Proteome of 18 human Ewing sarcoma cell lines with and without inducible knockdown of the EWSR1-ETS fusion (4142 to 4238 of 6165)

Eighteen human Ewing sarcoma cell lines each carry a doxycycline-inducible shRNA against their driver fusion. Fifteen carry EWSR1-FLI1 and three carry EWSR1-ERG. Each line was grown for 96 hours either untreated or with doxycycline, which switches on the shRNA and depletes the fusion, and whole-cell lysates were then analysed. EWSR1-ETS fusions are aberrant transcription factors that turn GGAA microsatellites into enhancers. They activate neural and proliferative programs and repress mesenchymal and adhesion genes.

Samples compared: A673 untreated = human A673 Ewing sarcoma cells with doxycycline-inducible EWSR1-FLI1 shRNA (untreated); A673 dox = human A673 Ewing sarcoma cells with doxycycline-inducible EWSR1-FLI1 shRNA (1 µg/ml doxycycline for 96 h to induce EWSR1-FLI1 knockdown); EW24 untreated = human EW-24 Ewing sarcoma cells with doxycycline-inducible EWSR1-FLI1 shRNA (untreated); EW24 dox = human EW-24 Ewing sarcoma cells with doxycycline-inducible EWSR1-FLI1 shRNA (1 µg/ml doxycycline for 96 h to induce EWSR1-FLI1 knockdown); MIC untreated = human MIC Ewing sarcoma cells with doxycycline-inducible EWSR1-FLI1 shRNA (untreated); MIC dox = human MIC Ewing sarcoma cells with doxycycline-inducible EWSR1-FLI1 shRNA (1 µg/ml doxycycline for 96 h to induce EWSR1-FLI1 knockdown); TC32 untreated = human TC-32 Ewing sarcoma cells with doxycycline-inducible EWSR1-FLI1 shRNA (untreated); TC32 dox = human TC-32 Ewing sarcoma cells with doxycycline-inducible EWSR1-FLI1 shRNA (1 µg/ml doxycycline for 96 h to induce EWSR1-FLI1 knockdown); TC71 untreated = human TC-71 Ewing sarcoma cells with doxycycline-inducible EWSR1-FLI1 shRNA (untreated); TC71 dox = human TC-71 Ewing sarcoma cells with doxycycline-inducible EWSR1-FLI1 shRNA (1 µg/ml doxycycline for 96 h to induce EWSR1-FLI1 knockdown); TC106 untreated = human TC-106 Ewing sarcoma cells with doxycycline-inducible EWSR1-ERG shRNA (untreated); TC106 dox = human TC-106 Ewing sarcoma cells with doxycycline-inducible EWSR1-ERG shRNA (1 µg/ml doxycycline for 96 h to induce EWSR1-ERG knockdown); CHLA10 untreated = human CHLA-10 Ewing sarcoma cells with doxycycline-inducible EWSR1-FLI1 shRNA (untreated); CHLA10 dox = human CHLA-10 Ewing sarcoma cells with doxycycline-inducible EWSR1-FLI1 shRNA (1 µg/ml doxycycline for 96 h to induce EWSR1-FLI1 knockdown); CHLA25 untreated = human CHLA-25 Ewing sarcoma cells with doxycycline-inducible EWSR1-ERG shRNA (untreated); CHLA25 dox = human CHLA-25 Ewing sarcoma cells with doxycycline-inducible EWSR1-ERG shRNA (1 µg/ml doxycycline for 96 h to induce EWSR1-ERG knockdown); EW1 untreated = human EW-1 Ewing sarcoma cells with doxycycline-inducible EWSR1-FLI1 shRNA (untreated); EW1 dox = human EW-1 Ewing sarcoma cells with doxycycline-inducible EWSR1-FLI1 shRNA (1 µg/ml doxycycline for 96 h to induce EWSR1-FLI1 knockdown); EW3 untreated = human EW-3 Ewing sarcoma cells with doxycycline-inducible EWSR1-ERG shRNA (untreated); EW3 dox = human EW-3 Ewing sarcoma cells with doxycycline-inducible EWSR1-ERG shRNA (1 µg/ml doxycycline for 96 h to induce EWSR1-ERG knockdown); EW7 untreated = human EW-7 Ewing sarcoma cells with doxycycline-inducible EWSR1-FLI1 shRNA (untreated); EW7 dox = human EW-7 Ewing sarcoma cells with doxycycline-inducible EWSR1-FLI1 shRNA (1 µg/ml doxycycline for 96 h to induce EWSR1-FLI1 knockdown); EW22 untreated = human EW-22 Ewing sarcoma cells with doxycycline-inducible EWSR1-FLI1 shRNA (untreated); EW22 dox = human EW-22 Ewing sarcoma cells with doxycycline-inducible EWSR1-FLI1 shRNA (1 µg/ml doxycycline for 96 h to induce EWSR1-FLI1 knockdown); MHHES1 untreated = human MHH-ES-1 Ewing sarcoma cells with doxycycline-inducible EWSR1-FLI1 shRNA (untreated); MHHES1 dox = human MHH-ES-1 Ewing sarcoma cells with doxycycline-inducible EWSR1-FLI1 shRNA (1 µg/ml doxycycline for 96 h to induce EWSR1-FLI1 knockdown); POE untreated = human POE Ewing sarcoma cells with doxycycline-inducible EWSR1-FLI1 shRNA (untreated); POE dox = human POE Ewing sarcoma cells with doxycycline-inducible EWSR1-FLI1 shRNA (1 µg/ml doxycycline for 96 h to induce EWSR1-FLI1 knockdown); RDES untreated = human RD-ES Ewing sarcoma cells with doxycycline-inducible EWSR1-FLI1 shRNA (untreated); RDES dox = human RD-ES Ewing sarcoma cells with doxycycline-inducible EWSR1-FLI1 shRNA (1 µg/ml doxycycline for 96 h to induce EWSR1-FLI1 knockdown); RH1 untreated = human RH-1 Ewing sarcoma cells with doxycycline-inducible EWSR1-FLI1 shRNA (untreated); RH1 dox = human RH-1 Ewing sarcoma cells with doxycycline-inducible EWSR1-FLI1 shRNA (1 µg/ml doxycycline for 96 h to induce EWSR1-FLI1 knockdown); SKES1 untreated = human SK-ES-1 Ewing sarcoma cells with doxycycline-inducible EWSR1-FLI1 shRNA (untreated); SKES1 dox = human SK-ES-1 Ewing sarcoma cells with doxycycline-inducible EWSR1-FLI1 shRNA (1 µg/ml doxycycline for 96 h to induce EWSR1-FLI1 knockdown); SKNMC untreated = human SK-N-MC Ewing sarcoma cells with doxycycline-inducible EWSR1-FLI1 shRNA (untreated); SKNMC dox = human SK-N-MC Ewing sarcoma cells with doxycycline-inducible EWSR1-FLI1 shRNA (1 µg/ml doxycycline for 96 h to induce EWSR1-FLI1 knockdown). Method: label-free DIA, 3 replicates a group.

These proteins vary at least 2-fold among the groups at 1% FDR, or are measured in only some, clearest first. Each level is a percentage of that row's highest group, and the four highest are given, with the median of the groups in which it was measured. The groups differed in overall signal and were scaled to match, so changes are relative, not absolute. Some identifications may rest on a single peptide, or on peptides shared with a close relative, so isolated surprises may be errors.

{"gene": "PPWD1", "levels": "CHLA25 untreated (100), CHLA25 dox (83), TC32 dox (79), MIC untreated (66), median of 36 (14)"}
{"gene": "NSMCE2", "levels": "EW1 untreated (100), EW1 dox (86), MHHES1 untreated (17), TC71 untreated (17), median of 8 (17)"}
{"gene": "DAP3", "levels": "EW24 untreated (100), EW24 dox (83), RH1 dox (81), RH1 untreated (81), median of 36 (61)"}
{"gene": "SAR1A", "levels": "POE untreated (100), POE dox (94), CHLA25 untreated (93), EW7 untreated (91), median of 36 (50)"}
{"gene": "PRRC2A", "levels": "TC106 dox (100), CHLA10 untreated (95), CHLA10 dox (90), CHLA25 untreated (77), median of 36 (54)"}
{"gene": "PAXBP1", "levels": "EW24 untreated (100), EW24 dox (99), POE untreated (98), RH1 untreated (95), median of 36 (64)"}
{"gene": "RBBP5", "levels": "CHLA10 untreated (100), CHLA10 dox (97), EW24 dox (85), EW24 untreated (81), median of 36 (56)"}
{"gene": "WDR82", "levels": "EW3 untreated (100), TC106 dox (99), EW3 dox (98), TC106 untreated (98), median of 36 (61)"}
{"gene": "SEC61B", "levels": "RDES dox (100), A673 dox (81), MHHES1 dox (80), SKNMC dox (74), median of 36 (50)"}
{"gene": "SEC23IP", "levels": "RDES dox (100), CHLA25 dox (96), CHLA25 untreated (93), MHHES1 dox (89), median of 36 (65)"}
{"gene": "RPL8", "levels": "TC71 untreated (100), TC32 untreated (91), EW22 untreated (85), TC71 dox (84), median of 36 (65)"}
{"gene": "SKIC8", "levels": "TC106 untreated (100), TC106 dox (100), MHHES1 dox (76), EW3 dox (75), median of 36 (57)"}
{"gene": "YEATS2", "levels": "MIC untreated (100), MIC dox (76), CHLA10 untreated (72), EW22 dox (68), median of 22 (43)"}
{"gene": "CHERP", "levels": "CHLA10 dox (100), MIC dox (90), MIC untreated (89), CHLA10 untreated (88), median of 36 (60)"}
{"gene": "LSM2", "levels": "TC106 dox (100), TC106 untreated (81), SKES1 dox (64), EW7 untreated (58), median of 36 (41)"}
{"gene": "RPL21", "levels": "TC71 untreated (100), TC32 untreated (95), RDES untreated (89), TC32 dox (88), median of 36 (67)"}
{"gene": "MED8", "levels": "CHLA10 untreated (100), CHLA10 dox (77), EW24 untreated (68), MHHES1 untreated (66), median of 28 (36)"}
{"gene": "HMCES", "levels": "MIC untreated (100), MIC dox (96), EW1 untreated (80), RH1 untreated (72), median of 20 (47)"}
{"gene": "LSR", "levels": "SKES1 untreated (100), A673 untreated (94), TC71 untreated (91), EW1 untreated (91), median of 36 (63)"}
{"gene": "SUPT16H", "levels": "CHLA10 dox (100), CHLA10 untreated (97), TC106 dox (90), SKES1 dox (90), median of 36 (80)"}
{"gene": "CEP290", "levels": "EW1 dox (100), RDES untreated (98), CHLA25 untreated (96), EW1 untreated (95), median of 36 (69)"}
{"gene": "GOLIM4", "levels": "MHHES1 dox (100), POE untreated (97), RDES dox (93), RDES untreated (87), median of 32 (60)"}
{"gene": "YTHDC1", "levels": "SKES1 dox (100), EW22 dox (89), CHLA10 dox (86), MIC dox (84), median of 36 (60)"}
{"gene": "UPF1", "levels": "RH1 untreated (100), POE untreated (94), RH1 dox (94), SKNMC untreated (89), median of 36 (68)"}
{"gene": "SF3B4", "levels": "EW3 untreated (100), TC32 dox (93), EW3 dox (90), TC32 untreated (88), median of 36 (65)"}
{"gene": "PALLD", "levels": "A673 dox (100), TC32 dox (87), A673 untreated (85), EW7 dox (80), median of 34 (51)"}
{"gene": "MBD2", "levels": "SKNMC untreated (100), MHHES1 dox (94), EW24 dox (92), EW24 untreated (85), median of 22 (46)"}
{"gene": "KPNA6", "levels": "EW24 untreated (100), RDES untreated (100), RDES dox (97), EW24 dox (97), median of 36 (61)"}
{"gene": "ZFX", "levels": "EW3 untreated (100), EW7 untreated (98), EW3 dox (88), TC32 untreated (83), median of 16 (47)"}
{"gene": "CHCHD2", "levels": "CHLA10 untreated (100), CHLA25 untreated (91), SKES1 dox (84), MIC dox (77), median of 36 (51)"}
{"gene": "CSNK2A1", "levels": "EW24 untreated (100), EW24 dox (93), POE untreated (86), EW22 untreated (81), median of 36 (60)"}
{"gene": "UBE2D3", "levels": "RDES untreated (100), TC106 untreated (86), RDES dox (84), CHLA25 untreated (83), median of 36 (62)"}
{"gene": "DDX39B", "levels": "CHLA10 dox (100), EW22 dox (94), CHLA10 untreated (93), EW22 untreated (92), median of 36 (66)"}
{"gene": "RPL27A", "levels": "TC32 untreated (100), TC32 dox (88), RH1 untreated (86), TC71 dox (85), median of 36 (60)"}
{"gene": "LUC7L2", "levels": "SKNMC dox (100), SKNMC untreated (95), CHLA10 untreated (94), CHLA10 dox (90), median of 36 (63)"}
{"gene": "PRP4K", "levels": "SKNMC dox (100), CHLA10 dox (99), CHLA10 untreated (95), SKNMC untreated (94), median of 36 (71)"}
{"gene": "XPO4", "levels": "TC106 untreated (100), TC106 dox (93), CHLA10 untreated (78), TC32 dox (75), median of 34 (51)"}
{"gene": "ACAP2", "levels": "RH1 untreated (100), RH1 dox (94), A673 dox (82), EW1 dox (81), median of 36 (54)"}
{"gene": "VAV2", "levels": "EW22 untreated (100), EW22 dox (96), EW3 dox (91), CHLA10 untreated (90), median of 36 (73)"}
{"gene": "VPS45", "levels": "EW7 untreated (100), EW7 dox (99), EW24 dox (98), POE untreated (94), median of 36 (54)"}
{"gene": "VPS4A", "levels": "CHLA25 dox (100), CHLA25 untreated (77), RDES dox (73), EW3 untreated (65), median of 36 (44)"}
{"gene": "CRELD1", "levels": "A673 dox (100), POE dox (96), EW3 dox (79), TC71 dox (79), median of 10 (76)"}
{"gene": "RPLP1", "levels": "TC106 dox (100), TC106 untreated (95), TC71 dox (88), CHLA25 untreated (81), median of 36 (35)"}
{"gene": "PCDHA13", "levels": "EW22 dox (100), CHLA25 dox (88), EW22 untreated (79), SKES1 dox (75), median of 36 (41)"}
{"gene": "CD58", "levels": "EW1 untreated (100), EW1 dox (92), SKNMC dox (84), SKNMC untreated (81), median of 24 (43)"}
{"gene": "CDCA5", "levels": "RH1 dox (100), RH1 untreated (88), A673 untreated (65), TC71 untreated (61), median of 28 (28)"}
{"gene": "ARL6IP4", "levels": "EW1 untreated (100), MHHES1 untreated (92), EW1 dox (88), EW22 dox (87), median of 36 (65)"}
{"gene": "SLC31A1", "levels": "POE untreated (100), RDES untreated (96), RDES dox (79), POE dox (72), median of 8 (60)"}
{"gene": "WDR37", "levels": "EW7 dox (100), EW7 untreated (65), RDES dox (55), SKES1 untreated (52), median of 32 (31)"}
{"gene": "SEC13", "levels": "A673 dox (100), POE dox (93), POE untreated (89), EW3 dox (83), median of 36 (60)"}
{"gene": "CTNNBL1", "levels": "TC106 dox (100), TC106 untreated (93), CHLA25 dox (86), A673 untreated (85), median of 36 (74)"}
{"gene": "POFUT2", "levels": "RDES dox (100), MHHES1 dox (80), EW22 dox (73), A673 dox (72), median of 12 (45)"}
{"gene": "ZNF638", "levels": "POE dox (100), TC71 dox (85), TC71 untreated (83), POE untreated (82), median of 36 (57)"}
{"gene": "POLE4", "levels": "TC106 dox (100), TC106 untreated (76), SKES1 untreated (65), SKES1 dox (48), median of 14 (24)"}
{"gene": "MIER1", "levels": "EW24 dox (100), CHLA10 dox (100), EW24 untreated (95), CHLA10 untreated (88), median of 20 (65)"}
{"gene": "RPL18A", "levels": "TC71 untreated (100), TC32 untreated (91), TC32 dox (87), EW1 untreated (86), median of 36 (66)"}
{"gene": "EZH1", "levels": "SKES1 untreated (100), EW24 untreated (82), RH1 untreated (82), EW24 dox (73), median of 16 (57)"}
{"gene": "SSRP1", "levels": "CHLA10 dox (100), CHLA10 untreated (94), TC106 dox (93), A673 untreated (90), median of 36 (77)"}
{"gene": "LMNB1", "levels": "TC106 dox (100), CHLA10 dox (88), CHLA10 untreated (83), TC106 untreated (82), median of 36 (51)"}
{"gene": "GABARAPL1", "levels": "POE untreated (100), POE dox (65), MIC untreated (40), CHLA10 untreated (37), median of 14 (33)"}
{"gene": "CHURC1", "levels": "TC106 dox (100), TC106 untreated (67), TC71 untreated (12), TC71 dox (6), median of 12 (4)"}
{"gene": "WDR70", "levels": "EW24 untreated (100), TC106 untreated (98), EW24 dox (95), TC106 dox (92), median of 34 (42)"}
{"gene": "USP19", "levels": "EW7 dox (100), EW7 untreated (95), EW24 untreated (92), MIC dox (87), median of 30 (54)"}
{"gene": "EIF4G1", "levels": "EW1 untreated (100), EW1 dox (86), RDES untreated (83), TC32 untreated (78), median of 36 (61)"}
{"gene": "SMAD1", "levels": "SKES1 untreated (100), SKES1 dox (99), CHLA25 untreated (96), TC32 dox (86), median of 30 (59)"}
{"gene": "IPO13", "levels": "CHLA10 untreated (100), SKNMC untreated (95), SKNMC dox (92), EW3 dox (89), median of 34 (48)"}
{"gene": "FJX1", "levels": "EW1 dox (100), EW22 dox (84), EW1 untreated (83), EW22 untreated (76), median of 18 (51)"}
{"gene": "CDK7", "levels": "EW1 untreated (100), RDES untreated (85), EW1 dox (83), TC106 untreated (70), median of 26 (51)"}
{"gene": "GABPA", "levels": "CHLA25 untreated (100), CHLA10 dox (97), MIC untreated (85), CHLA10 untreated (82), median of 36 (56)"}
{"gene": "USP16", "levels": "SKES1 dox (100), SKES1 untreated (98), RH1 untreated (95), RH1 dox (92), median of 24 (73)"}
{"gene": "HGS", "levels": "MIC dox (100), CHLA25 untreated (93), MIC untreated (91), CHLA25 dox (88), median of 36 (67)"}
{"gene": "BNIP3L", "levels": "EW22 dox (100), EW22 untreated (77), CHLA10 dox (76), CHLA10 untreated (71), median of 8 (42)"}
{"gene": "USP47", "levels": "EW3 dox (100), TC106 dox (92), POE untreated (88), EW3 untreated (87), median of 36 (63)"}
{"gene": "SRSF4", "levels": "CHLA10 dox (100), POE dox (96), POE untreated (94), RH1 dox (86), median of 36 (64)"}
{"gene": "ELMO1", "levels": "TC106 untreated (100), TC106 dox (90), TC32 untreated (68), TC32 dox (64), median of 36 (31)"}
{"gene": "CPSF2", "levels": "TC106 dox (100), TC106 untreated (99), EW3 untreated (96), TC71 untreated (94), median of 36 (59)"}
{"gene": "DCP1B", "levels": "MIC untreated (100), MIC dox (85), CHLA25 dox (62), CHLA25 untreated (58), median of 14 (33)"}
{"gene": "ZCRB1", "levels": "EW7 dox (100), EW22 dox (95), CHLA25 untreated (85), CHLA25 dox (82), median of 36 (55)"}
{"gene": "CCNL1", "levels": "MIC untreated (100), MIC dox (98), RDES dox (66), POE dox (65), median of 32 (49)"}
{"gene": "SHANK2", "levels": "EW7 untreated (100), EW7 dox (87), EW3 dox (76), EW3 untreated (75), median of 36 (39)"}
{"gene": "RSL1D1", "levels": "EW1 untreated (100), EW1 dox (98), TC71 untreated (96), RDES dox (89), median of 36 (54)"}
{"gene": "RBMS2", "levels": "RDES dox (100), RDES untreated (75), EW22 dox (19), EW22 untreated (16), median of 6 (16)"}
{"gene": "TUT4", "levels": "EW3 dox (100), CHLA25 dox (87), CHLA10 untreated (83), CHLA10 dox (82), median of 36 (53)"}
{"gene": "RPRD2", "levels": "RDES untreated (100), CHLA10 untreated (98), EW7 dox (96), EW3 dox (93), median of 36 (61)"}
{"gene": "NRAS", "levels": "CHLA10 dox (100), CHLA10 untreated (84), EW22 dox (70), A673 dox (68), median of 34 (39)"}
{"gene": "BCL7C", "levels": "RH1 dox (100), RH1 untreated (93), A673 untreated (84), A673 dox (84), median of 24 (53)"}
{"gene": "ACTR10", "levels": "EW3 dox (100), RDES dox (92), EW7 dox (90), POE untreated (90), median of 36 (62)"}
{"gene": "MON2", "levels": "EW24 untreated (100), EW24 dox (97), EW7 untreated (93), EW7 dox (91), median of 36 (65)"}
{"gene": "TAB1", "levels": "MHHES1 untreated (100), CHLA25 untreated (95), CHLA25 dox (92), MHHES1 dox (91), median of 36 (64)"}
{"gene": "PIGU", "levels": "EW7 untreated (100), EW7 dox (99), EW24 untreated (86), TC71 dox (81), median of 36 (59)"}
{"gene": "LOX", "levels": "RDES dox (100), A673 dox (32), RDES untreated (16), MHHES1 dox (13), median of 6 (13)"}
{"gene": "SCD5", "levels": "TC106 dox (100), TC106 untreated (85), POE dox (67), EW7 dox (62), median of 16 (32)"}
{"gene": "MRPL3", "levels": "RH1 dox (100), POE untreated (100), POE dox (98), RH1 untreated (96), median of 36 (66)"}
{"gene": "CYCS", "levels": "EW22 dox (100), CHLA10 untreated (97), CHLA10 dox (95), POE dox (93), median of 36 (69)"}
{"gene": "DNAH8", "levels": "RDES dox (100), A673 dox (94), MHHES1 dox (90), TC32 dox (86), median of 36 (53)"}
{"gene": "RPL6", "levels": "TC32 untreated (100), RDES untreated (88), TC32 dox (87), RH1 untreated (87), median of 36 (68)"}
{"gene": "HPDL", "levels": "EW1 untreated (100), EW1 dox (63), TC71 untreated (60), TC71 dox (58), median of 14 (37)"}